== Pancreatic islet proteome of female mice with heterozygous or homozygous beta-cell-specific Vps41 deletion (rows 1–239 of 478) ==

VPS41 is a subunit of the HOPS tethering complex, which fuses late endosomes and autophagosomes with lysosomes. It is also needed for normal insulin secretory granules in beta cells. Islets were isolated from female mice carrying a floxed Vps41 allele without deletion, with beta-cell-specific deletion of one copy, or with deletion of both copies. Mice lacking Vps41 in beta cells become hyperglycaemic because they have too little insulin, which the study links to its rapid lysosomal degradation.

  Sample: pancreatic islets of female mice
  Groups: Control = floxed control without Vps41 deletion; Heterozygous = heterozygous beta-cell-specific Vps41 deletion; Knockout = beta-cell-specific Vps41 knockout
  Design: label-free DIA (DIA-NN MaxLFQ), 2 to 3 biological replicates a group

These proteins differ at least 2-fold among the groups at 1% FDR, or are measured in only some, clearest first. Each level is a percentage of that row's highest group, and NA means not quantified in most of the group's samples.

  Sqstm1 – Sequestosome-1; Control = 2, Heterozygous = 2, Knockout = 100
  Gabarapl2 – Gamma-aminobutyric acid receptor-associated protein-like 2; Control = 5, Heterozygous = 5, Knockout = 100
  Fabp3 – Fatty acid-binding protein, heart; Control = 12, Heterozygous = 10, Knockout = 100
  Ccpg1 – Cell cycle progression protein 1; Control = 5, Heterozygous = 6, Knockout = 100
  Tax1bp1 – Tax1-binding protein 1 homolog; Control = 6, Heterozygous = 5, Knockout = 100
  Spp1 – Osteopontin; Control = 3, Heterozygous = NA, Knockout = 100
  Fam151a – Protein FAM151A; Control = 100, Heterozygous = 100, Knockout = 7
  Nbr1 – Next to BRCA1 gene 1 protein; Control = 5, Heterozygous = 5, Knockout = 100
  Ahnak2 – AHNAK nucleoprotein 2; Control = 19, Heterozygous = 7, Knockout = 100
  Cygb – Cytoglobin; Control = 16, Heterozygous = 4, Knockout = 100
  Lgals3 – Galectin-3; Control = 14, Heterozygous = 4, Knockout = 100
  Akap11 – A kinase (PRKA) anchor protein 11; Control = 13, Heterozygous = 7, Knockout = 100
  Optn – Optineurin; Control = 12, Heterozygous = 14, Knockout = 100
  Calcoco1 – Calcium-binding and coiled-coil domain-containing protein 1; Control = 8, Heterozygous = 10, Knockout = 100
  Vsnl1 – Visinin-like protein 1; Control = 88, Heterozygous = 100, Knockout = 10
  S100a6 – Protein S100-A6; Control = 14, Heterozygous = 5, Knockout = 100
  Fmo2 – Dimethylaniline monooxygenase [N-oxide-forming] 2; Control = 11, Heterozygous = 7, Knockout = 100
  Serpina3k – Serine protease inhibitor A3K; Control = 9, Heterozygous = 4, Knockout = 100
  Col1a2 – Collagen alpha-2(I) chain; Control = 11, Heterozygous = 3, Knockout = 100
  Pdyn – Preprodynorphin (Prodynorphin) (Proenkephalin-B); Control = 10, Heterozygous = 12, Knockout = 100
  Lgals8 – Galectin-8; Control = 16, Heterozygous = 11, Knockout = 100
  Aldh3b1 – Aldehyde dehydrogenase family 3 member B1; Control = 17, Heterozygous = 15, Knockout = 100
  Msln – Mesothelin; Control = 100, Heterozygous = 78, Knockout = 6
  Sdcbp – Syntenin-1; Control = 14, Heterozygous = 18, Knockout = 100
  Pbxip1 – Pre-B-cell leukemia transcription factor-interacting protein 1; Control = 14, Heterozygous = 14, Knockout = 100
  Hap1 – Huntingtin-associated protein 1; Control = 17, Heterozygous = 11, Knockout = 100
  Enpp1 – Ectonucleotide pyrophosphatase/phosphodiesterase family member 1; Control = 29, Heterozygous = 6, Knockout = 100
  Fbxo30 – F-box only protein 30; Control = NA, Heterozygous = 6, Knockout = 100
  Slc2a2 – Solute carrier family 2, facilitated glucose transporter member 2; Control = 93, Heterozygous = 100, Knockout = 10
  Enpp5 – Ectonucleotide pyrophosphatase/phosphodiesterase family member 5; Control = 18, Heterozygous = 20, Knockout = 100
  Naalad2 – N-acetylated-alpha-linked acidic dipeptidase 2; Control = 24, Heterozygous = 11, Knockout = 100
  Abcb6 – ATP-binding cassette sub-family B member 6; Control = 16, Heterozygous = 18, Knockout = 100
  Akr1c14 – 3-alpha-hydroxysteroid dehydrogenase type 1; Control = 26, Heterozygous = 19, Knockout = 100
  Anxa1 – Annexin A1; Control = 30, Heterozygous = 10, Knockout = 100
  Gsto1 – Glutathione S-transferase omega-1; Control = 17, Heterozygous = 17, Knockout = 100
  P2rx4 – P2X purinoceptor 4; Control = 15, Heterozygous = 13, Knockout = 100
  Nell1 – Protein kinase C-binding protein NELL1; Control = 100, Heterozygous = 98, Knockout = 16
  Ckm/Ckb – Creatine kinase M-type; Control = 20, Heterozygous = 22, Knockout = 100
  Map1lc3a/Map1lc3b – Microtubule-associated protein 1 light chain 3 alpha; Control = 19, Heterozygous = 14, Knockout = 100
  Cryl1 – Lambda-crystallin homolog; Control = 100, Heterozygous = 100, Knockout = 15
  Col6a2 – Collagen alpha-2(VI) chain; Control = 24, Heterozygous = 10, Knockout = 100
  Ldhb – L-lactate dehydrogenase B chain; Control = 14, Heterozygous = 13, Knockout = 100
  Col6a3 – Collagen, type VI, alpha 3; Control = 23, Heterozygous = 10, Knockout = 100
  Mroh1 – Maestro heat-like repeat-containing protein family member 1; Control = 21, Heterozygous = 18, Knockout = 100
  Col6a1 – Collagen alpha-1(VI) chain; Control = 25, Heterozygous = 11, Knockout = 100
  Tnip1 – TNFAIP3-interacting protein 1; Control = 15, Heterozygous = 14, Knockout = 100
  Aldh1a1 – Aldehyde dehydrogenase 1A1; Control = 32, Heterozygous = 8, Knockout = 100
  Myh14 – Myosin-14; Control = 22, Heterozygous = 22, Knockout = 100
  Ckb – Creatine kinase B-type; Control = 25, Heterozygous = 23, Knockout = 100
  Iap – IgE-binding protein; Control = 100, Heterozygous = 13, Knockout = 17
  Trim32 – E3 ubiquitin-protein ligase TRIM32; Control = 20, Heterozygous = 16, Knockout = 100
  Ca15 – Carbonic anhydrase 15; Control = 58, Heterozygous = 100, Knockout = 11
  S100a4 – Protein S100-A4; Control = 30, Heterozygous = 11, Knockout = 100
  Rnase4 – Ribonuclease 4; Control = 21, Heterozygous = 18, Knockout = 100
  Hspb8 – Heat shock protein beta-8; Control = 24, Heterozygous = 18, Knockout = 100
  Hsd17b7 – 3-keto-steroid reductase/17-beta-hydroxysteroid dehydrogenase 7; Control = 25, Heterozygous = 24, Knockout = 100
  Gabarapl1 – Gamma-aminobutyric acid receptor-associated protein-like 1; Control = 26, Heterozygous = 27, Knockout = 100
  Slc38a7 – Sodium-coupled neutral amino acid transporter 7; Control = 14, Heterozygous = 19, Knockout = 100
  Alb – Albumin; Control = 15, Heterozygous = 15, Knockout = 100
  Entpd2 – Ectonucleoside triphosphate diphosphohydrolase 2; Control = 20, Heterozygous = 13, Knockout = 100
  Stom – Stomatin; Control = 24, Heterozygous = 16, Knockout = 100
  Tex264 – Testis-expressed protein 264 homolog; Control = 24, Heterozygous = 22, Knockout = 100
  Uap1l1 – UDP-N-acetylhexosamine pyrophosphorylase-like protein 1; Control = 29, Heterozygous = 27, Knockout = 100
  Rdh11 – Retinol dehydrogenase 11; Control = 19, Heterozygous = 22, Knockout = 100
  Cdh13 – Cadherin-13; Control = 29, Heterozygous = 9, Knockout = 100
  Iqgap2 – Ras GTPase-activating-like protein IQGAP2; Control = 33, Heterozygous = 19, Knockout = 100
  Arhgap6 – Rho GTPase-activating protein 6; Control = NA, Heterozygous = 11, Knockout = 100
  Pdxp – Chronophin; Control = 87, Heterozygous = 100, Knockout = 21
  Rbp1 – Retinol-binding protein 1; Control = 20, Heterozygous = 12, Knockout = 100
  Apoe – Apolipoprotein E; Control = 20, Heterozygous = 19, Knockout = 100
  Rb1cc1 – RB1-inducible coiled-coil protein 1; Control = 11, Heterozygous = 17, Knockout = 100
  Mgp – Matrix Gla protein; Control = NA, Heterozygous = 11, Knockout = 100
  Negr1 – Neuronal growth regulator 1; Control = 100, Heterozygous = 94, Knockout = 17
  B2m – Beta-2-microglobulin; Control = 16, Heterozygous = 16, Knockout = 100
  Got1 – Aspartate aminotransferase, cytoplasmic; Control = 29, Heterozygous = 28, Knockout = 100
  Lgals12 – Galectin-12; Control = 91, Heterozygous = 100, Knockout = 17
  Sigirr – Single Ig IL-1-related receptor; Control = 29, Heterozygous = 21, Knockout = 100
  Sord – Sorbitol dehydrogenase; Control = 23, Heterozygous = 20, Knockout = 100
  Arl8b – ADP-ribosylation factor-like protein 8B; Control = 29, Heterozygous = 37, Knockout = 100
  Plekhb2 – Pleckstrin homology domain-containing family B member 2; Control = 23, Heterozygous = 23, Knockout = 100
  Fbn1 – Fibrillin-1; Control = 21, Heterozygous = NA, Knockout = 100
  Vgf – Neurosecretory protein VGF; Control = 19, Heterozygous = 19, Knockout = 100
  Nectin3 – Nectin-3; Control = 100, Heterozygous = 93, Knockout = 23
  Gla – Alpha-galactosidase A; Control = 30, Heterozygous = 30, Knockout = 100
  Flnc – Filamin-C; Control = 30, Heterozygous = 23, Knockout = 100
  Tgm2 – Protein-glutamine gamma-glutamyltransferase 2; Control = 41, Heterozygous = 12, Knockout = 100
  Mlf2 – Myeloid leukemia factor 2; Control = 22, Heterozygous = 21, Knockout = 100
  Gucy1a1 – Guanylate cyclase soluble subunit alpha-1; Control = 34, Heterozygous = 13, Knockout = 100
  Anxa2 – Annexin A2; Control = 34, Heterozygous = 22, Knockout = 100
  Comtd1 – Catechol O-methyltransferase domain-containing protein 1; Control = 25, Heterozygous = 28, Knockout = 100
  Acsf2 – Medium-chain acyl-CoA ligase ACSF2, mitochondrial; Control = 40, Heterozygous = 14, Knockout = 100
  Itpkb – Kinase; Control = 93, Heterozygous = 100, Knockout = 27
  Lgals9 – Galectin-9; Control = 34, Heterozygous = 23, Knockout = 100
  Tagln – Transgelin; Control = 31, Heterozygous = 18, Knockout = 100
  Hsd3b7 – 3 beta-hydroxysteroid dehydrogenase type 7; Control = 18, Heterozygous = 14, Knockout = 100
  Stk32a – Serine/threonine-protein kinase 32A; Control = 28, Heterozygous = 25, Knockout = 100
  Plgrkt – Plasminogen receptor (KT); Control = 15, Heterozygous = 16, Knockout = 100
  Serinc3 – Serine incorporator 3; Control = 35, Heterozygous = 19, Knockout = 100
  Sort1 – Sortilin; Control = 100, Heterozygous = 100, Knockout = 27
  Tmem59 – Transmembrane protein 59; Control = 34, Heterozygous = 23, Knockout = 100
  Dhrs11 – Dehydrogenase/reductase SDR family member 11; Control = 18, Heterozygous = 14, Knockout = 100
  Htatip2 – Protein HTATIP2; Control = 27, Heterozygous = 23, Knockout = 100
  Tf – Serotransferrin; Control = 21, Heterozygous = 14, Knockout = 100
  Jmy – Junction-mediating and -regulatory protein; Control = 21, Heterozygous = 28, Knockout = 100
  Serpinh1 – Serpin H1; Control = 30, Heterozygous = 25, Knockout = 100
  Cln3 – Battenin; Control = 30, Heterozygous = 20, Knockout = 100
  Nqo1 – NAD(P)H dehydrogenase [quinone] 1; Control = 26, Heterozygous = 33, Knockout = 100
  Dnajb6 – DnaJ homolog subfamily B member 6; Control = 22, Heterozygous = 15, Knockout = 100
  Cpm – Carboxypeptidase M; Control = 100, Heterozygous = 90, Knockout = 18
  Slc6a17 – Sodium-dependent neutral amino acid transporter SLC6A17; Control = 21, Heterozygous = 23, Knockout = 100
  Srxn1 – Sulfiredoxin-1; Control = 20, Heterozygous = 18, Knockout = 100
  Rflna – Refilin-A; Control = 100, Heterozygous = 98, Knockout = 24
  Qki – KH domain-containing RNA-binding protein QKI; Control = 34, Heterozygous = 19, Knockout = 100
  Pafah2 – Platelet-activating factor acetylhydrolase 2, cytoplasmic; Control = 25, Heterozygous = 26, Knockout = 100
  St3gal1 – CMP-N-acetylneuraminate-beta-galactosamide-alpha-2,3-sialyltransferase 1; Control = 100, Heterozygous = 93, Knockout = 25
  Dhrsx – Polyprenol dehydrogenase; Control = 30, Heterozygous = 23, Knockout = 100
  Sult1d1 – Sulfotransferase 1 family member D1; Control = 100, Heterozygous = 76, Knockout = 29
  Acox3 – Peroxisomal acyl-coenzyme A oxidase 3; Control = 22, Heterozygous = 21, Knockout = 100
  Dach1 – Dachshund homolog 1; Control = 100, Heterozygous = 80, Knockout = 25
  Spns1 – Protein spinster homolog 1; Control = 24, Heterozygous = 30, Knockout = 100
  Nol3 – Nucleolar protein 3; Control = 31, Heterozygous = 28, Knockout = 100
  Cp – Ceruloplasmin; Control = 26, Heterozygous = 19, Knockout = 100
  Tbk1 – Serine/threonine-protein kinase TBK1; Control = 26, Heterozygous = 30, Knockout = 100
  Pfkp – ATP-dependent 6-phosphofructokinase, platelet type; Control = 30, Heterozygous = 30, Knockout = 100
  Gas2 – Growth arrest-specific protein 2; Control = 84, Heterozygous = 100, Knockout = 25
  Thy1 – Thy-1 membrane glycoprotein; Control = 32, Heterozygous = 20, Knockout = 100
  Maob – Amine oxidase [flavin-containing] B; Control = 83, Heterozygous = 100, Knockout = 26
  Amdhd2 – N-acetylglucosamine-6-phosphate deacetylase; Control = 35, Heterozygous = 34, Knockout = 100
  Sqle – Squalene monooxygenase; Control = 26, Heterozygous = 30, Knockout = 100
  Gnpda1 – Glucosamine-6-phosphate deaminase 1; Control = 31, Heterozygous = 35, Knockout = 100
  Tmem163 – Transmembrane protein 163; Control = 87, Heterozygous = 100, Knockout = 26
  Syngr1 – Synaptogyrin-1; Control = 36, Heterozygous = 26, Knockout = 100
  Ang – Angiogenin; Control = 24, Heterozygous = 24, Knockout = 100
  Ahnak – AHNAK nucleoprotein (desmoyokin); Control = 41, Heterozygous = 19, Knockout = 100
  Abca3 – Phospholipid-transporting ATPase ABCA3; Control = 20, Heterozygous = 23, Knockout = 100
  Crat – Carnitine O-acetyltransferase; Control = 30, Heterozygous = 29, Knockout = 100
  Psat1 – Phosphoserine aminotransferase; Control = 36, Heterozygous = 17, Knockout = 100
  Galk1 – Galactokinase; Control = 27, Heterozygous = 17, Knockout = 100
  Ctss – Cathepsin S; Control = 46, Heterozygous = 19, Knockout = 100
  Insrr – Insulin receptor-related protein; Control = 94, Heterozygous = 100, Knockout = 29
  Vim – Vimentin; Control = 44, Heterozygous = 17, Knockout = 100
  Hmgcr – 3-hydroxy-3-methylglutaryl-coenzyme A reductase; Control = 28, Heterozygous = 25, Knockout = 100
  Gpsm1 – G-protein-signaling modulator 1; Control = 100, Heterozygous = 95, Knockout = 31
  Mylk – Myosin light chain kinase, smooth muscle; Control = 38, Heterozygous = 28, Knockout = 100
  Calu – Calumenin; Control = 39, Heterozygous = 32, Knockout = 100
  Gc – Vitamin D-binding protein; Control = 28, Heterozygous = 30, Knockout = 100
  Aoc3 – Amine oxidase [copper-containing] 3; Control = 38, Heterozygous = 28, Knockout = 100
  Fyco1 – FYVE and coiled-coil domain-containing protein 1; Control = 32, Heterozygous = 34, Knockout = 100
  Ephx2 – Bifunctional epoxide hydrolase 2; Control = 22, Heterozygous = NA, Knockout = 100
  Epg5 – Ectopic P granules protein 5 homolog; Control = 24, Heterozygous = 21, Knockout = 100
  Sytl4 – Synaptotagmin-like protein 4; Control = 97, Heterozygous = 100, Knockout = 32
  App – Amyloid-beta precursor protein; Control = 27, Heterozygous = 26, Knockout = 100
  Hsd11b1 – 11-beta-hydroxysteroid dehydrogenase 1; Control = 19, Heterozygous = NA, Knockout = 100
  Irs2 – Insulin receptor substrate 2; Control = 23, Heterozygous = 31, Knockout = 100
  Rai14 – Ankycorbin; Control = 33, Heterozygous = 23, Knockout = 100
  Serinc1 – Serine incorporator 1; Control = 29, Heterozygous = 27, Knockout = 100
  Pdx1 – Pancreas/duodenum homeobox protein 1; Control = 100, Heterozygous = 89, Knockout = 32
  Cutc – Copper homeostasis protein cutC homolog; Control = 100, Heterozygous = 99, Knockout = 34
  Pitpnc1 – Cytoplasmic phosphatidylinositol transfer protein 1; Control = 28, Heterozygous = 22, Knockout = 100
  Glp1r – Glucagon-like peptide 1 receptor; Control = 100, Heterozygous = 82, Knockout = 25
  Pxylp1 – 2-phosphoxylose phosphatase 1; Control = 27, Heterozygous = 24, Knockout = 100
  Slc30a8 – Proton-coupled zinc antiporter SLC30A8; Control = 93, Heterozygous = 100, Knockout = 26
  Fuca2 – Plasma alpha-L-fucosidase; Control = 30, Heterozygous = 33, Knockout = 100
  Mlxipl – Carbohydrate-responsive element-binding protein; Control = 95, Heterozygous = 100, Knockout = 30
  Tprg1l – Tumor protein p63-regulated gene 1-like protein; Control = 28, Heterozygous = 29, Knockout = 100
  Plin3 – Perilipin-3; Control = 25, Heterozygous = 23, Knockout = 100
  C2cd4c – C2 calcium-dependent domain-containing protein 4C; Control = 97, Heterozygous = 100, Knockout = 33
  Tmem106b – Transmembrane protein 106B; Control = 32, Heterozygous = 35, Knockout = 100
  Vma12 – Vacuolar ATPase assembly protein VMA12; Control = 30, Heterozygous = 31, Knockout = 100
  Mreg – Melanoregulin; Control = 34, Heterozygous = 24, Knockout = 100
  Arl8a/Arl8b – ADP-ribosylation factor-like protein 8A; Control = 36, Heterozygous = 34, Knockout = 100
  Atg13 – Autophagy-related protein 13; Control = 27, Heterozygous = 34, Knockout = 100
  Lamp1 – Lysosome-associated membrane glycoprotein 1; Control = 32, Heterozygous = 34, Knockout = 100
  Hmgcs1 – Hydroxymethylglutaryl-CoA synthase, cytoplasmic; Control = 43, Heterozygous = 31, Knockout = 100
  Lrp1 – Prolow-density lipoprotein receptor-related protein 1; Control = 36, Heterozygous = 29, Knockout = 100
  Rab31 – Ras-related protein Rab-31; Control = 24, Heterozygous = 25, Knockout = 100
  Phgdh – D-3-phosphoglycerate dehydrogenase; Control = 45, Heterozygous = 25, Knockout = 100
  Ephx1 – Epoxide hydrolase 1; Control = 39, Heterozygous = 28, Knockout = 100
  Agt – Angiotensinogen; Control = 69, Heterozygous = 100, Knockout = 25
  Galnt18 – Polypeptide N-acetylgalactosaminyltransferase 18; Control = 100, Heterozygous = 98, Knockout = 26
  Entpd1 – Ectonucleoside triphosphate diphosphohydrolase 1; Control = 43, Heterozygous = 30, Knockout = 100
  Pclo – Protein piccolo; Control = 95, Heterozygous = 100, Knockout = 34
  Azi2 – 5-azacytidine-induced protein 2; Control = 22, Heterozygous = 26, Knockout = 100
  Qpct – Glutaminyl-peptide cyclotransferase; Control = 27, Heterozygous = 29, Knockout = 100
  Rpia – Ribose-5-phosphate isomerase; Control = 97, Heterozygous = 100, Knockout = 33
  Gucy1b1 – Guanylate cyclase soluble subunit beta-1; Control = 42, Heterozygous = 26, Knockout = 100
  Rab25 – Ras-related protein Rab-25; Control = 26, Heterozygous = 46, Knockout = 100
  Tgfb1i1 – Transforming growth factor beta-1-induced transcript 1 protein; Control = 35, Heterozygous = 28, Knockout = 100
  Soat1 – Sterol O-acyltransferase 1; Control = 25, Heterozygous = 27, Knockout = 100
  Ppif – Peptidyl-prolyl cis-trans isomerase F, mitochondrial; Control = 44, Heterozygous = 32, Knockout = 100
  Tfrc – Transferrin receptor protein 1; Control = 32, Heterozygous = 35, Knockout = 100
  Ilvbl – 2-hydroxyacyl-CoA lyase 2; Control = 32, Heterozygous = 35, Knockout = 100
  Slc4a7 – Sodium bicarbonate cotransporter 3; Control = 99, Heterozygous = 100, Knockout = 33
  Myof – Myoferlin; Control = 32, Heterozygous = 30, Knockout = 100
  Eno2 – Gamma-enolase; Control = 42, Heterozygous = 45, Knockout = 100
  Fastkd2 – FAST kinase domain-containing protein 2, mitochondrial; Control = 23, Heterozygous = 28, Knockout = 100
  Hgsnat – Heparan-alpha-glucosaminide N-acetyltransferase; Control = 44, Heterozygous = 34, Knockout = 100
  Gpr158 – Metabotropic glycine receptor; Control = 100, Heterozygous = 93, Knockout = 31
  Neu1 – Sialidase-1; Control = 43, Heterozygous = 39, Knockout = 100
  Atg2a – Autophagy-related protein 2 homolog A; Control = 23, Heterozygous = 34, Knockout = 100
  Scpep1 – Retinoid-inducible serine carboxypeptidase; Control = 38, Heterozygous = 28, Knockout = 100
  Cavin2 – Caveolae-associated protein 2; Control = 43, Heterozygous = 28, Knockout = 100
  Ctnna2 – Catenin alpha-2; Control = 99, Heterozygous = 100, Knockout = 34
  Csrp1 – Cysteine and glycine-rich protein 1; Control = 41, Heterozygous = 25, Knockout = 100
  Pdlim7 – PDZ and LIM domain protein 7; Control = 33, Heterozygous = 40, Knockout = 100
  Clcn7 – H(+)/Cl(-) exchange transporter 7; Control = 34, Heterozygous = 25, Knockout = 100
  Mbd3 – Methyl-CpG-binding domain protein 3; Control = 100, Heterozygous = 76, Knockout = 25
  Enpep – Glutamyl aminopeptidase; Control = 36, Heterozygous = 32, Knockout = 100
  Cald1 – Caldesmon 1; Control = 44, Heterozygous = 35, Knockout = 100
  Pamr1 – Inactive serine protease PAMR1; Control = 36, Heterozygous = 35, Knockout = 100
  Dera – Deoxyribose-phosphate aldolase; Control = 25, Heterozygous = 35, Knockout = 100
  Chm – Rab proteins geranylgeranyltransferase component A 1; Control = 37, Heterozygous = 34, Knockout = 100
  Chchd5 – Coiled-coil-helix-coiled-coil-helix domain-containing protein 5; Control = 100, Heterozygous = 87, Knockout = 33
  Slc4a2 – Anion exchange protein 2; Control = 27, Heterozygous = 50, Knockout = 100
  Pex1 – Peroxisomal ATPase PEX1; Control = 31, Heterozygous = 39, Knockout = 100
  Fhl1 – Four and a half LIM domains protein 1; Control = 38, Heterozygous = 36, Knockout = 100
  Pitpnm3 – Membrane-associated phosphatidylinositol transfer protein 3; Control = 86, Heterozygous = 100, Knockout = 32
  Lipa – Lysosomal acid lipase/cholesteryl ester hydrolase; Control = 53, Heterozygous = 33, Knockout = 100
  Keap1 – Kelch-like ECH-associated protein 1; Control = 32, Heterozygous = 31, Knockout = 100
  FRRS1 – Ferric-chelate reductase 1; Control = 26, Heterozygous = 50, Knockout = 100
  Pard3 – Partitioning defective 3 homolog; Control = 88, Heterozygous = 100, Knockout = 33
  Rsf1 – Remodeling and spacing factor 1; Control = 75, Heterozygous = 100, Knockout = 30
  Glmp – Glycosylated lysosomal membrane protein; Control = 31, Heterozygous = 47, Knockout = 100
  Atg4a – Cysteine protease ATG4A; Control = 31, Heterozygous = 35, Knockout = 100
  Rcor1 – REST corepressor 1; Control = 100, Heterozygous = 97, Knockout = 33
  Akap12 – A-kinase anchor protein 12; Control = 31, Heterozygous = 34, Knockout = 100
  Synpr – Synaptoporin; Control = 33, Heterozygous = 44, Knockout = 100
  Hexa – Beta-hexosaminidase subunit alpha; Control = 41, Heterozygous = 37, Knockout = 100
  Man2b1 – Lysosomal alpha-mannosidase; Control = 40, Heterozygous = 40, Knockout = 100
  Triap1 – TP53-regulated inhibitor of apoptosis 1; Control = 83, Heterozygous = 100, Knockout = 27
  Srek1 – Splicing regulatory glutamine/lysine-rich protein 1; Control = 74, Heterozygous = 100, Knockout = 32
  Tbc1d24 – TBC1 domain family member 24; Control = 36, Heterozygous = 38, Knockout = 100
  Prss53 – Serine protease 53; Control = 100, Heterozygous = 93, Knockout = 36
  Sema4b – Semaphorin-4B; Control = 94, Heterozygous = 100, Knockout = 37
  Plaat3 – Phospholipase A and acyltransferase 3; Control = 33, Heterozygous = 38, Knockout = 100
  Atp11a – Phospholipid-transporting ATPase IH; Control = 34, Heterozygous = 37, Knockout = 100
  Ppp1r1a – Protein phosphatase 1 regulatory subunit 1A; Control = 94, Heterozygous = 100, Knockout = 32
  Mecp2 – Methyl-CpG-binding protein 2; Control = 89, Heterozygous = 100, Knockout = 39
  Pip4p2 – Type 2 phosphatidylinositol 4,5-bisphosphate 4-phosphatase; Control = 44, Heterozygous = 31, Knockout = 100

Among the strongest rises in knockout islets are selective autophagy receptors and adaptors: Sqstm1 (p62), Nbr1, Tax1bp1, Optn, Calcoco1, Ccpg1 and Gabarapl2. Their build-up fits stalled autophagosome–lysosome fusion when HOPS function is lost, and heterozygous islets look like controls for these proteins. The beta-cell markers GLUT2 (Slc2a2) and Vsnl1 fall to about a tenth in knockout islets, consistent with dedifferentiation; because whole islets also contain non-beta cells, rises in proteins such as Col1a2 or Cygb may partly reflect a shift in cell composition.